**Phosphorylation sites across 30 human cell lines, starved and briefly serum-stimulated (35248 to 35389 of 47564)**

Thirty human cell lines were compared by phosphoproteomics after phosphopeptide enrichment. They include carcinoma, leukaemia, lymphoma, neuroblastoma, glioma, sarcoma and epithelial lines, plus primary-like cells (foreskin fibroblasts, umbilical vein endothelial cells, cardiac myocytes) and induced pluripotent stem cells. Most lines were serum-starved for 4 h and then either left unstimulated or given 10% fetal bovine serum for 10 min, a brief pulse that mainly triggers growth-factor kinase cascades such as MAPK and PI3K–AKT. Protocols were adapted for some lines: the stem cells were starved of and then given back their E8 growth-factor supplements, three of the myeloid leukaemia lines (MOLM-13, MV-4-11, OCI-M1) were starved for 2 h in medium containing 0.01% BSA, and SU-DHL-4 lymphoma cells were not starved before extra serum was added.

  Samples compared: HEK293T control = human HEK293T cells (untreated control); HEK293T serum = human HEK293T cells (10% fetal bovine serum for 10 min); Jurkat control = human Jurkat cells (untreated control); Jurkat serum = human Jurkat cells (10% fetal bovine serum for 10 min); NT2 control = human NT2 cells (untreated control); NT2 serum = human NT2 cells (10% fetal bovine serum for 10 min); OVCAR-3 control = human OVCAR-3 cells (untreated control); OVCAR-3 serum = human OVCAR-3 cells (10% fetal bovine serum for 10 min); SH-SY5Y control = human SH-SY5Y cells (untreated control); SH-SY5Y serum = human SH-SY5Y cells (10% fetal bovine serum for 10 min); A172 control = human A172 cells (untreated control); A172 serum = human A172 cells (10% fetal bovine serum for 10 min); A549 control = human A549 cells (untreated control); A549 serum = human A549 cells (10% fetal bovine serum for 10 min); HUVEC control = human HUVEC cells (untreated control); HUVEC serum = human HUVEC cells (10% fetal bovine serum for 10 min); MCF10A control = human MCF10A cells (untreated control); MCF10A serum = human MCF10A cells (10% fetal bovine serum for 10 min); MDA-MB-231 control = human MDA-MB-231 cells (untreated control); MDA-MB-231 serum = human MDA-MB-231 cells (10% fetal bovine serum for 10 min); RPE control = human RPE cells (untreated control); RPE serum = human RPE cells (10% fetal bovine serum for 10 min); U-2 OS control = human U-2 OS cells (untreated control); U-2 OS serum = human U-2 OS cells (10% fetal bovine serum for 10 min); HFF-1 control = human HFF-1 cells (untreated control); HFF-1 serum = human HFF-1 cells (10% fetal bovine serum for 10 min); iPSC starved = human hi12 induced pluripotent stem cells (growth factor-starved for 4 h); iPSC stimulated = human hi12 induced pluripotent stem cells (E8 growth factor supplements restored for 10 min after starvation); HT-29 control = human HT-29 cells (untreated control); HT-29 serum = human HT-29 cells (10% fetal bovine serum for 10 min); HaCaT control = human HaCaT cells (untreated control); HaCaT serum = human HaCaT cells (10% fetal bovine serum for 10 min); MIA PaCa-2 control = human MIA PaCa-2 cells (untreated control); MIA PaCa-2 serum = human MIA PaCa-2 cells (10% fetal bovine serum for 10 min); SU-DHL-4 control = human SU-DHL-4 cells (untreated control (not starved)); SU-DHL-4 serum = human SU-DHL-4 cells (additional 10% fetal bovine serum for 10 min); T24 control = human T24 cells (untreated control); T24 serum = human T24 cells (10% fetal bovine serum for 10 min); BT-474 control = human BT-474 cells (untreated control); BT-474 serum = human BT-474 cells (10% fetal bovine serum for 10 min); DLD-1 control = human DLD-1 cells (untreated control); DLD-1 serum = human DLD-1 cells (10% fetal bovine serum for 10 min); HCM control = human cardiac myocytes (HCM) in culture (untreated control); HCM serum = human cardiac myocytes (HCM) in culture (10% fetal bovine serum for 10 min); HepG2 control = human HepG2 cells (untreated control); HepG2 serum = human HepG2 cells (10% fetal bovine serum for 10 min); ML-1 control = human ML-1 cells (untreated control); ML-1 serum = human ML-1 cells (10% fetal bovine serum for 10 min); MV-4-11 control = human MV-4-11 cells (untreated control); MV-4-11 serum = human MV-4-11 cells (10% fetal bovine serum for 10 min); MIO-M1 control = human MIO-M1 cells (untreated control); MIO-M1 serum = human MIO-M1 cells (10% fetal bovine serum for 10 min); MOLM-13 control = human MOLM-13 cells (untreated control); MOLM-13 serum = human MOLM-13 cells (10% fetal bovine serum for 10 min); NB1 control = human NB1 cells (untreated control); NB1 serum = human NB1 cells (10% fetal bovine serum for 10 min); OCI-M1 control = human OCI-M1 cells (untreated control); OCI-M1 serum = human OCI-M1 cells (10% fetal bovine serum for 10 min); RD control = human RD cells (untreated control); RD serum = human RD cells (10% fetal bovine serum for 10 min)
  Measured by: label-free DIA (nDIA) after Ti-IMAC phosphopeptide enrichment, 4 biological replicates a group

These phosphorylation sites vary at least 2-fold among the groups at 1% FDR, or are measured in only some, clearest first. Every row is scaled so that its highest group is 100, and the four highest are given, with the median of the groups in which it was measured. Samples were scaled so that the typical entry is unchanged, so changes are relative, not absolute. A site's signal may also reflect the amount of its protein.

gene	site	protein id	name	levels
KAZN	S387	Q674X7	Kazrin	ML-1 serum (100), ML-1 control (92), OVCAR-3 control (75), OVCAR-3 serum (72), median of 8 (35)
WWC1	S141	Q8IX03	Protein KIBRA	BT-474 control (100), BT-474 serum (68), HT-29 control (65), HT-29 serum (41), median of 6 (41)
USP28	Y717	Q96RU2	Ubiquitin carboxyl-terminal hydrolase 28	OCI-M1 control (100), NT2 control (94), NT2 serum (35), OCI-M1 serum (27), median of 8 (9)
TNKS1BP1	S1383	Q9C0C2	182 kDa tankyrase-1-binding protein	NT2 control (100), MCF10A control (85), OVCAR-3 serum (67), OVCAR-3 control (48), median of 20 (24)
TFAP2A	S119	P05549	Transcription factor AP-2-alpha	MIA PaCa-2 control (100), BT-474 control (44), MIA PaCa-2 serum (26), BT-474 serum (7), median of 6 (7)
SEH1L	S259	Q96EE3	Nucleoporin SEH1	HaCaT control (100), HaCaT serum (79), HT-29 serum (34), SU-DHL-4 control (28), median of 6 (28)
CA2	S165	P00918	Carbonic anhydrase 2	MOLM-13 serum (100), MOLM-13 control (81), OVCAR-3 serum (52), OVCAR-3 control (50), median of 6 (50)
MCM2	T25	P49736	DNA replication licensing factor MCM2	HEK293T control (100), NT2 control (51), SH-SY5Y control (21), HEK293T serum (8), median of 6 (8)
IDH1	T157	O75874	Isocitrate dehydrogenase [NADP] cytoplasmic	HepG2 serum (100), HepG2 control (100), RD serum (13), RD control (10), median of 6 (10)
KRT6A	S19	P02538	Keratin, type II cytoskeletal 6A	MCF10A serum (100), MCF10A control (79), HaCaT control (8), HaCaT serum (4)
VGLL4	S274	Q14135	Transcription cofactor vestigial-like protein 4	NB1 serum (100), NB1 control (93), SH-SY5Y control (86), RPE control (67), median of 60 (23)
RAB3GAP1	S694	Q15042	Rab3 GTPase-activating protein catalytic subunit	SU-DHL-4 control (100), SU-DHL-4 serum (74), MIA PaCa-2 control (31), MIA PaCa-2 serum (2)
RBL1	Y986	P28749	Retinoblastoma-like protein 1	ML-1 control (100), MIO-M1 serum (48), iPSC starved (41), MIO-M1 control (35), median of 14 (22)
UBE4B	S352	O95155	Ubiquitin conjugation factor E4 B	RD control (100), RD serum (1)
CAMSAP3	S498	Q9P1Y5	Calmodulin-regulated spectrin-associated protein 3	HepG2 serum (100), BT-474 serum (88), DLD-1 serum (48), NB1 serum (33), median of 14 (13)
TACC2	S197	O95359	Transforming acidic coiled-coil-containing protein 2	OVCAR-3 control (100), OVCAR-3 serum (87), HaCaT control (34), HaCaT serum (<1)
SHANK3	S1055	Q9BYB0	SH3 and multiple ankyrin repeat domains protein 3	HUVEC control (100), HepG2 serum (3), HepG2 control (2), HUVEC serum (2)
SPAG5	S79	Q96R06	Sperm-associated antigen 5	HaCaT serum (100), OCI-M1 control (85), OCI-M1 serum (76), OVCAR-3 control (22), median of 8 (18)
SPIDR	T242	Q14159	DNA repair-scaffolding protein	A549 serum (100), OVCAR-3 serum (86), OVCAR-3 control (82), MIO-M1 serum (30), median of 12 (16)
CPNE5	S577	Q9HCH3	Copine-5	HUVEC control (100), HUVEC serum (1)
EHMT2	S153	Q96KQ7	Histone-lysine N-methyltransferase EHMT2	MIO-M1 serum (100), HFF-1 serum (74), RPE serum (40), HUVEC serum (34), median of 8 (8)
RNF181	T153	Q9P0P0	E3 ubiquitin-protein ligase RNF181	OCI-M1 control (100), OVCAR-3 serum (95), iPSC stimulated (65), OCI-M1 serum (59), median of 12 (30)
CA8	S5	P35219	Carbonic anhydrase-related protein	OCI-M1 serum (100), OCI-M1 control (97), HEK293T serum (9), OVCAR-3 serum (6), median of 6 (6)
CEP170	S627	Q5SW79	Centrosomal protein of 170 kDa	A172 control (100), A172 serum (1)
PRDM16	T464	Q9HAZ2	Histone-lysine N-methyltransferase PRDM16	ML-1 serum (100), RPE serum (61), RPE control (3), ML-1 control (1)
RGL1	S747	Q9NZL6	Ral guanine nucleotide dissociation stimulator-like 1	ML-1 serum (100), ML-1 control (76), HCM control (64), HCM serum (54), median of 6 (54)
PRDX1	T166	Q06830	Peroxiredoxin-1	Jurkat control (100), Jurkat serum (78), SU-DHL-4 serum (31), SU-DHL-4 control (15), median of 6 (15)
CYP51A1	S420	Q16850	Lanosterol 14-alpha demethylase	OCI-M1 serum (100), OCI-M1 control (64), HepG2 serum (17), HepG2 control (9), median of 6 (9)
BRPF3	Y720	Q9ULD4	Bromodomain and PHD finger-containing protein 3	HFF-1 serum (100), HFF-1 control (48), HUVEC serum (28), SU-DHL-4 control (21), median of 10 (14)
SEC16A	Y1380	O15027	Protein transport protein Sec16A	T24 serum (100), OVCAR-3 serum (98), OVCAR-3 control (93), SH-SY5Y serum (77), median of 10 (33)
GTF3C1	S756	Q12789	General transcription factor 3C polypeptide 1	Jurkat control (100), MV-4-11 control (55), Jurkat serum (48), HaCaT serum (45), median of 10 (20)
ZNF579	S483	Q8NAF0	Zinc finger protein 579	HT-29 serum (100), HT-29 control (97), A172 serum (93), A172 control (88), median of 60 (35)
PABPC1	S32	P11940	Polyadenylate-binding protein 1	MOLM-13 serum (100), MOLM-13 control (95), OCI-M1 serum (53), OCI-M1 control (49), median of 18 (12)
NCK2	S323	O43639	Cytoplasmic protein NCK2	BT-474 control (100), BT-474 serum (51), RD serum (46), RD control (39), median of 6 (39)
DFFA	S233	O00273	DNA fragmentation factor subunit alpha	Jurkat serum (100), Jurkat control (86), DLD-1 control (16), DLD-1 serum (1)
ZNF646	S1448	O15015	Zinc finger protein 646	MV-4-11 control (100), iPSC stimulated (98), NT2 control (83), SH-SY5Y control (76), median of 10 (48)
WASHC2C	S423	Q9Y4E1	WASH complex subunit 2C	HFF-1 serum (100), A172 serum (100), HCM serum (75), DLD-1 serum (46), median of 20 (21)
TRHDE	S67	Q9UKU6	Thyrotropin-releasing hormone-degrading ectoenzyme	OVCAR-3 control (100), OVCAR-3 serum (67), HFF-1 serum (8), HFF-1 control (6)
SF3B1	T299	O75533	Splicing factor 3B subunit 1	Jurkat control (100), MV-4-11 serum (61), MV-4-11 control (49), DLD-1 control (40), median of 14 (33)
EFNB2	S284	P52799	Ephrin-B2	DLD-1 serum (100), SH-SY5Y control (59), RPE serum (42), SH-SY5Y serum (15), median of 8 (12)
DXO	S47	O77932	Decapping and exoribonuclease protein	MCF10A control (100), HepG2 serum (68), MCF10A serum (66), HepG2 control (47), median of 12 (25)
GNPAT	S17	O15228	Dihydroxyacetone phosphate acyltransferase	NB1 control (100), SH-SY5Y control (51), NB1 serum (46), MCF10A control (30), median of 14 (13)
MYCT1	S129	Q8N699	Myc target protein 1	HUVEC control (100), HUVEC serum (63), HCM control (13), HCM serum (7)
EYA4	S4	O95677	Protein phosphatase EYA4	OVCAR-3 serum (100), OVCAR-3 control (94), RD control (41), RD serum (37), median of 6 (37)
SPTAN1	S1231	Q13813	Spectrin alpha chain, non-erythrocytic 1	HUVEC serum (100), HUVEC control (93), A172 serum (31), RPE serum (28), median of 10 (22)
RBM33	S8	Q96EV2	RNA-binding protein 33	Jurkat control (100), Jurkat serum (91), MV-4-11 control (73), MV-4-11 serum (58), median of 14 (27)
FOXJ2	S8	Q9P0K8	Forkhead box protein J2	T24 serum (100), MOLM-13 control (81), RPE serum (73), MOLM-13 serum (70), median of 14 (51)
CCDC77	S190	Q9BR77	Coiled-coil domain-containing protein 77	NT2 serum (100), NT2 control (80), OCI-M1 control (69), OCI-M1 serum (45), median of 6 (45)
BAG2	S109	O95816	BAG family molecular chaperone regulator 2	HFF-1 serum (100), HFF-1 control (90), HUVEC control (3), HUVEC serum (3)
ZC3H13	S877	Q5T200	Zinc finger CCCH domain-containing protein 13	SH-SY5Y control (100), HepG2 serum (98), SU-DHL-4 control (97), NT2 control (96), median of 60 (69)
TACC3	S388	Q9Y6A5	Transforming acidic coiled-coil-containing protein 3	iPSC stimulated (100), iPSC starved (30), NT2 serum (19), NT2 control (12), median of 10 (10)
MPLKIP	Y13	Q8TAP9	M-phase-specific PLK1-interacting protein	SH-SY5Y serum (100), A549 control (52), RD serum (26), MDA-MB-231 serum (25), median of 12 (18)
UNC50	S9	Q53HI1	Protein unc-50 homolog	NT2 control (100), Jurkat serum (86), MIA PaCa-2 serum (83), T24 control (82), median of 12 (56)
KIAA1217	S1841	Q5T5P2	Sickle tail protein homolog	MCF10A serum (100), T24 serum (14), T24 control (8), MCF10A control (6), median of 8 (6)
TCF12	S132	Q99081	Transcription factor 12	MOLM-13 serum (100), MOLM-13 control (64), BT-474 serum (16), BT-474 control (11), median of 6 (11)
CRACR2A	S424	Q9BSW2	EF-hand calcium-binding domain-containing protein 4B	U-2 OS serum (100), MDA-MB-231 serum (85), MV-4-11 serum (79), MOLM-13 control (64), median of 10 (37)
ADCK2	S208	Q7Z695	Uncharacterized aarF domain-containing protein kinase 2	NT2 control (100), OVCAR-3 control (7), OVCAR-3 serum (6), NT2 serum (2)
TMEM154	S112	Q6P9G4	Transmembrane protein 154	MCF10A control (100), A172 serum (98), MCF10A serum (97), MV-4-11 serum (89), median of 8 (87)
BTK	S289	Q06187	Tyrosine-protein kinase BTK	SU-DHL-4 control (100), SU-DHL-4 serum (59), MOLM-13 serum (12), OCI-M1 control (10), median of 6 (10)
GATAD2A	S548	Q86YP4	Transcriptional repressor p66-alpha	iPSC starved (100), Jurkat serum (98), NT2 control (96), iPSC stimulated (85), median of 26 (33)
BDP1	T970	A6H8Y1	Transcription factor TFIIIB component B'' homolog	SU-DHL-4 serum (100), SH-SY5Y serum (61), A172 serum (58), A549 control (53), median of 18 (29)
IRAG2	T375	Q12912	Inositol 1,4,5-triphosphate receptor associated 2	SU-DHL-4 control (100), SU-DHL-4 serum (27), MOLM-13 serum (4), MOLM-13 control (3)
SGO2	S266	Q562F6	Shugoshin 2	RD control (100), RD serum (52), OCI-M1 serum (40), MV-4-11 serum (32), median of 30 (9)
BRD2	Y227	P25440	Bromodomain-containing protein 2	HT-29 serum (100), OCI-M1 serum (80), OCI-M1 control (77), HEK293T serum (76), median of 12 (28)
UBA1	T682	P22314	Ubiquitin-like modifier-activating enzyme 1	MV-4-11 serum (100), MOLM-13 serum (94), MOLM-13 control (58), MV-4-11 control (53), median of 6 (53)
PLXNA3	T1590	P51805	Plexin-A3	ML-1 control (100), ML-1 serum (85), HCM control (80), MIO-M1 control (79), median of 20 (16)
GTPBP2	T329	Q9BX10	GTP-binding protein 2	MDA-MB-231 control (100), MDA-MB-231 serum (1)
ANK2	S925	Q01484	Ankyrin-2	SH-SY5Y control (100), SH-SY5Y serum (56), iPSC stimulated (33), OVCAR-3 control (9), median of 6 (9)
NOTCH2	Y2383	Q04721	Neurogenic locus notch homolog protein 2	RPE control (100), HUVEC control (47), A172 control (36), RPE serum (35), median of 10 (32)
PRAME	S9	P78395	Melanoma antigen preferentially expressed in tumors	OCI-M1 control (100), OCI-M1 serum (93), RD control (12), OVCAR-3 serum (8), median of 6 (8)
NOS3	T33	P29474	Nitric oxide synthase 3	HUVEC control (100), HUVEC serum (96), HepG2 control (14), HepG2 serum (7)
RBMX	S142	P38159	RNA-binding motif protein, X chromosome	NB1 serum (100), RD serum (68), NB1 control (11), RD control (1)
ATXN2L	S56	Q8WWM7	Ataxin-2-like protein	Jurkat control (100), Jurkat serum (77), HT-29 serum (29), SU-DHL-4 control (27), median of 18 (17)
SPEN	S2466	Q96T58	Msx2-interacting protein	RPE control (100), SU-DHL-4 serum (95), SU-DHL-4 control (92), HT-29 control (59), median of 10 (52)
RAI14	S317	Q9P0K7	Ankycorbin	T24 serum (100), T24 control (59), OVCAR-3 serum (44), NT2 control (23), median of 8 (22)
CELSR2	S2668	Q9HCU4	Cadherin EGF LAG seven-pass G-type receptor 2	OVCAR-3 control (100), ML-1 control (62), ML-1 serum (47), OVCAR-3 serum (32), median of 6 (32)
NHS	S1434	Q6T4R5	Actin remodeling regulator NHS	MDA-MB-231 control (100), MDA-MB-231 serum (87), NT2 serum (14), DLD-1 serum (11), median of 8 (10)
ZNF827	S483	Q17R98	Zinc finger protein 827	HT-29 control (100), SU-DHL-4 serum (59), HaCaT serum (41), HaCaT control (38), median of 8 (23)
NKX6-1	S164	P78426	Homeobox protein Nkx-6.1	HEK293T serum (100), HEK293T control (1)
DDX56	T141	Q9NY93	Probable ATP-dependent RNA helicase DDX56	MOLM-13 serum (100), Jurkat control (91), MOLM-13 control (71), iPSC stimulated (60), median of 14 (27)
MAP4K1	S737	Q92918	Mitogen-activated protein kinase kinase kinase kinase 1	SU-DHL-4 control (100), SU-DHL-4 serum (85), Jurkat control (34), Jurkat serum (30), median of 6 (30)
PRRC2C	S799	Q9Y520	Protein PRRC2C	BT-474 serum (100), HCM serum (62), HCM control (51), ML-1 serum (51), median of 8 (13)
PTPRF	S1291	P10586	Receptor-type tyrosine-protein phosphatase F	A549 control (100), MIA PaCa-2 control (99), T24 control (87), HepG2 control (80), median of 18 (22)
PSMC3	S9	P17980	26S proteasome regulatory subunit 6A	HEK293T control (100), HEK293T serum (77), HepG2 control (54), T24 serum (45), median of 60 (22)
LYN	T276	P07948	Tyrosine-protein kinase Lyn	MOLM-13 serum (100), MOLM-13 control (99), SU-DHL-4 control (51), MV-4-11 serum (20), median of 6 (20)
UBR4	Y875	Q5T4S7	E3 ubiquitin-protein ligase UBR4	MDA-MB-231 control (100), MCF10A control (91), MDA-MB-231 serum (81), MCF10A serum (72), median of 8 (25)
NKTR	S320	P30414	NK-tumor recognition protein	HEK293T serum (100), HEK293T control (62), T24 control (55), OCI-M1 serum (53), median of 20 (9)
SKA3	S283	Q8IX90	Spindle and kinetochore-associated protein 3	Jurkat control (100), MOLM-13 control (86), MOLM-13 serum (85), Jurkat serum (78), median of 14 (41)
NEDD4	S670	P46934	E3 ubiquitin-protein ligase NEDD4	HaCaT serum (100), HCM serum (59), HCM control (36), HaCaT control (28), median of 20 (10)
ZNF318	S2192	Q5VUA4	Zinc finger protein 318	SU-DHL-4 serum (100), HEK293T control (93), SU-DHL-4 control (81), SH-SY5Y control (64), median of 28 (27)
KPNA3	S6	O00505	Importin subunit alpha-4	T24 control (100), SU-DHL-4 control (99), T24 serum (94), HT-29 serum (81), median of 18 (47)
ZNF358	T485	Q9NW07	Zinc finger protein 358	SH-SY5Y control (100), SH-SY5Y serum (95), NT2 control (61), HEK293T control (56), median of 14 (33)
PTPN13	T508	Q12923	Tyrosine-protein phosphatase non-receptor type 13	ML-1 serum (100), ML-1 control (52), HEK293T serum (28), MCF10A serum (23), median of 12 (15)
FXR2	S620 and/or S622	P51116	RNA-binding protein FXR2	SH-SY5Y control (100), SH-SY5Y serum (54), MDA-MB-231 control (51), HEK293T control (41), median of 20 (27)
ARID4A	S840	P29374	AT-rich interactive domain-containing protein 4A	SU-DHL-4 serum (100), SU-DHL-4 control (<1)
NELFB	T330	Q8WX92	Negative elongation factor B	MOLM-13 serum (100), MOLM-13 control (69), OCI-M1 serum (33), OCI-M1 control (31), median of 10 (20)
TCF4	S351	P15884	Transcription factor 4	iPSC stimulated (100), iPSC starved (86), RD serum (74), RD control (72), median of 8 (62)
PLEKHN1	S344	Q494U1	Pleckstrin homology domain-containing family N member 1	MDA-MB-231 control (100), MDA-MB-231 serum (2)
FAM83B	S427	Q5T0W9	Protein FAM83B	HT-29 control (100), HT-29 serum (83), MCF10A control (71), HaCaT control (43), median of 12 (22)
XRCC5	S324	P13010	X-ray repair cross-complementing protein 5	MV-4-11 control (100), RD control (67), RD serum (63), MV-4-11 serum (53), median of 8 (51)
ATM	S1891	Q13315	Serine-protein kinase ATM	RD serum (100), RD control (69), SU-DHL-4 serum (69), MOLM-13 serum (59), median of 8 (31)
SLF2	T635	Q8IX21	SMC5-SMC6 complex localization factor protein 2	RD control (100), RD serum (92), MDA-MB-231 serum (44), HEK293T control (42), median of 14 (20)
ELAVL1	S111	Q15717	ELAV-like protein 1	HepG2 serum (100), HepG2 control (98), MIA PaCa-2 control (80), HUVEC control (76), median of 14 (31)
CTDSP1	S4	Q9GZU7	Carboxy-terminal domain RNA polymerase II polypeptide A small phosphatase 1	HCM control (100), HCM serum (55), OVCAR-3 control (51), OVCAR-3 serum (43), median of 10 (26)
CHD1L	S540	Q86WJ1	Chromodomain-helicase-DNA-binding protein 1-like	MOLM-13 serum (100), MOLM-13 control (79), U-2 OS serum (56), OCI-M1 control (49), median of 14 (16)
LRPPRC	S539	P42704	Leucine-rich PPR motif-containing protein, mitochondrial	OCI-M1 control (100), HepG2 control (99), ML-1 control (88), OCI-M1 serum (80), median of 26 (25)
MYCBP2	S1648	O75592	E3 ubiquitin-protein ligase MYCBP2	MV-4-11 control (100), SU-DHL-4 serum (90), MV-4-11 serum (82), SU-DHL-4 control (80), median of 16 (41)
SYNE3	S654	Q6ZMZ3	Nesprin-3	Jurkat control (100), Jurkat serum (<1)
SRSF9	Y152	Q13242	Serine/arginine-rich splicing factor 9	MOLM-13 control (100), MV-4-11 serum (97), MV-4-11 control (84), SU-DHL-4 control (70), median of 10 (61)
LTA4H	S240	P09960	Leukotriene A-4 hydrolase	HEK293T serum (100), A549 control (93), U-2 OS serum (84), A172 serum (70), median of 12 (43)
PDZK1	T480	Q5T2W1	Na(+)/H(+) exchange regulatory cofactor NHE-RF3	HepG2 control (100), HepG2 serum (98), HT-29 control (10), HT-29 serum (7), median of 6 (7)
XIRP1	S481	Q702N8	Xin actin-binding repeat-containing protein 1	RD serum (100), RD control (94), HCM serum (23), HCM control (20), median of 8 (12)
ZNF239	S249	Q16600	Zinc finger protein 239	HEK293T control (100), HEK293T serum (72), iPSC stimulated (54), iPSC starved (44), median of 6 (44)
INCENP	Y913	Q9NQS7	Inner centromere protein	NT2 serum (100), NT2 control (28), RPE control (28), MDA-MB-231 control (28), median of 14 (11)
RUBCN	S197	Q92622	Run domain Beclin-1-interacting and cysteine-rich domain-containing protein	SU-DHL-4 control (100), SU-DHL-4 serum (87), T24 control (70), HUVEC serum (56), median of 10 (22)
SLC39A10	T583	Q9ULF5	Zinc transporter ZIP10	MIA PaCa-2 control (100), NT2 serum (65), MIA PaCa-2 serum (52), NT2 control (<1)
CDS2	S47	O95674	Phosphatidate cytidylyltransferase 2	HepG2 control (100), DLD-1 serum (98), MDA-MB-231 serum (84), HepG2 serum (83), median of 24 (34)
AKNA	S1170	Q7Z591	Microtubule organization protein AKNA	SU-DHL-4 serum (100), SU-DHL-4 control (75), MV-4-11 serum (31), MV-4-11 control (30), median of 10 (20)
SLX4	S597	Q8IY92	Structure-specific endonuclease subunit SLX4	A549 control (100), A172 control (99), MIO-M1 control (88), T24 control (82), median of 22 (36)
PRICKLE1	S549	Q96MT3	Prickle-like protein 1	iPSC stimulated (100), iPSC starved (55), HUVEC serum (52), NT2 serum (21), median of 8 (19)
SCYL2	T737	Q6P3W7	SCY1-like protein 2	BT-474 control (100), OCI-M1 control (84), OCI-M1 serum (76), iPSC stimulated (60), median of 32 (28)
L1CAM	S1190	P32004	Neural cell adhesion molecule L1	ML-1 control (100), ML-1 serum (1)
ZDHHC8	T459	Q9ULC8	Palmitoyltransferase ZDHHC8	HFF-1 serum (100), ML-1 serum (68), NB1 serum (49), HCM serum (41), median of 10 (8)
ADNP	S953	Q9H2P0	Activity-dependent neuroprotector homeobox protein	U-2 OS serum (100), MDA-MB-231 serum (12), U-2 OS control (3), MDA-MB-231 control (1)
NUDT5	S10	Q9UKK9	ADP-sugar pyrophosphatase	SU-DHL-4 control (100), SU-DHL-4 serum (84), HEK293T control (26), HEK293T serum (2)
ZBTB38	S176	Q8NAP3	Zinc finger and BTB domain-containing protein 38	A549 serum (100), HepG2 serum (63), MCF10A serum (43), A549 control (38), median of 10 (24)
KRT10	S56	P13645	Keratin, type I cytoskeletal 10	HaCaT control (100), HaCaT serum (77), MCF10A control (15), MCF10A serum (9)
PLEKHG3	S1046	A1L390	Pleckstrin homology domain-containing family G member 3	HaCaT control (100), U-2 OS control (73), U-2 OS serum (46), SH-SY5Y serum (37), median of 10 (29)
SVIL	S1234	O95425	Supervillin	MDA-MB-231 control (100), RPE control (46), NB1 control (17), HFF-1 control (12), median of 8 (6)
RGS3	Y468	P49796	Regulator of G-protein signaling 3	HUVEC serum (100), HUVEC control (96), BT-474 serum (20), HT-29 control (17), median of 6 (17)
ZNF687	S180	Q8N1G0	Zinc finger protein 687	iPSC stimulated (100), NT2 serum (84), iPSC starved (48), MDA-MB-231 serum (14), median of 6 (14)
SFXN4	S2	Q6P4A7	Sideroflexin-4	Jurkat control (100), SU-DHL-4 serum (88), SU-DHL-4 control (78), HEK293T control (43), median of 6 (43)
IRS1	T530	P35568	Insulin receptor substrate 1	NT2 serum (100), ML-1 control (53), ML-1 serum (34), Jurkat control (28), median of 10 (19)
KIAA1614	S235	Q5VZ46	Uncharacterized protein KIAA1614	HFF-1 control (100), HFF-1 serum (19), HCM control (8), HCM serum (3), median of 6 (3)
ESF1	S180	Q9H501	ESF1 homolog	Jurkat serum (100), SU-DHL-4 control (95), Jurkat control (85), SU-DHL-4 serum (54), median of 12 (30)
RNASEL	S738	Q05823	2-5A-dependent ribonuclease	OCI-M1 control (100), MV-4-11 serum (51), OCI-M1 serum (35), MV-4-11 control (32), median of 6 (32)
RBBP6	S854	Q7Z6E9	E3 ubiquitin-protein ligase RBBP6	NB1 serum (100), ML-1 serum (71), NB1 control (50), ML-1 control (46), median of 20 (19)
MAP3K20	S599	Q9NYL2	Mitogen-activated protein kinase kinase kinase 20	Jurkat serum (100), U-2 OS serum (82), MV-4-11 control (68), OCI-M1 control (59), median of 8 (58)
PRKDC	T2620	P78527	DNA-dependent protein kinase catalytic subunit	SU-DHL-4 control (100), SU-DHL-4 serum (94), MIA PaCa-2 serum (70), HaCaT control (29), median of 8 (20)
AMOTL2	S723	Q9Y2J4	Angiomotin-like protein 2	OVCAR-3 control (100), NT2 serum (66), NT2 control (47), OVCAR-3 serum (46), median of 6 (46)
ZC3HAV1	S327	Q7Z2W4	Zinc finger CCCH-type antiviral protein 1	HCM serum (100), HCM control (87), ML-1 control (78), MIO-M1 serum (73), median of 20 (18)
NUP93	S176	Q8N1F7	Nuclear pore complex protein Nup93	MOLM-13 serum (100), RD control (68), ML-1 control (66), BT-474 serum (20), median of 16 (10)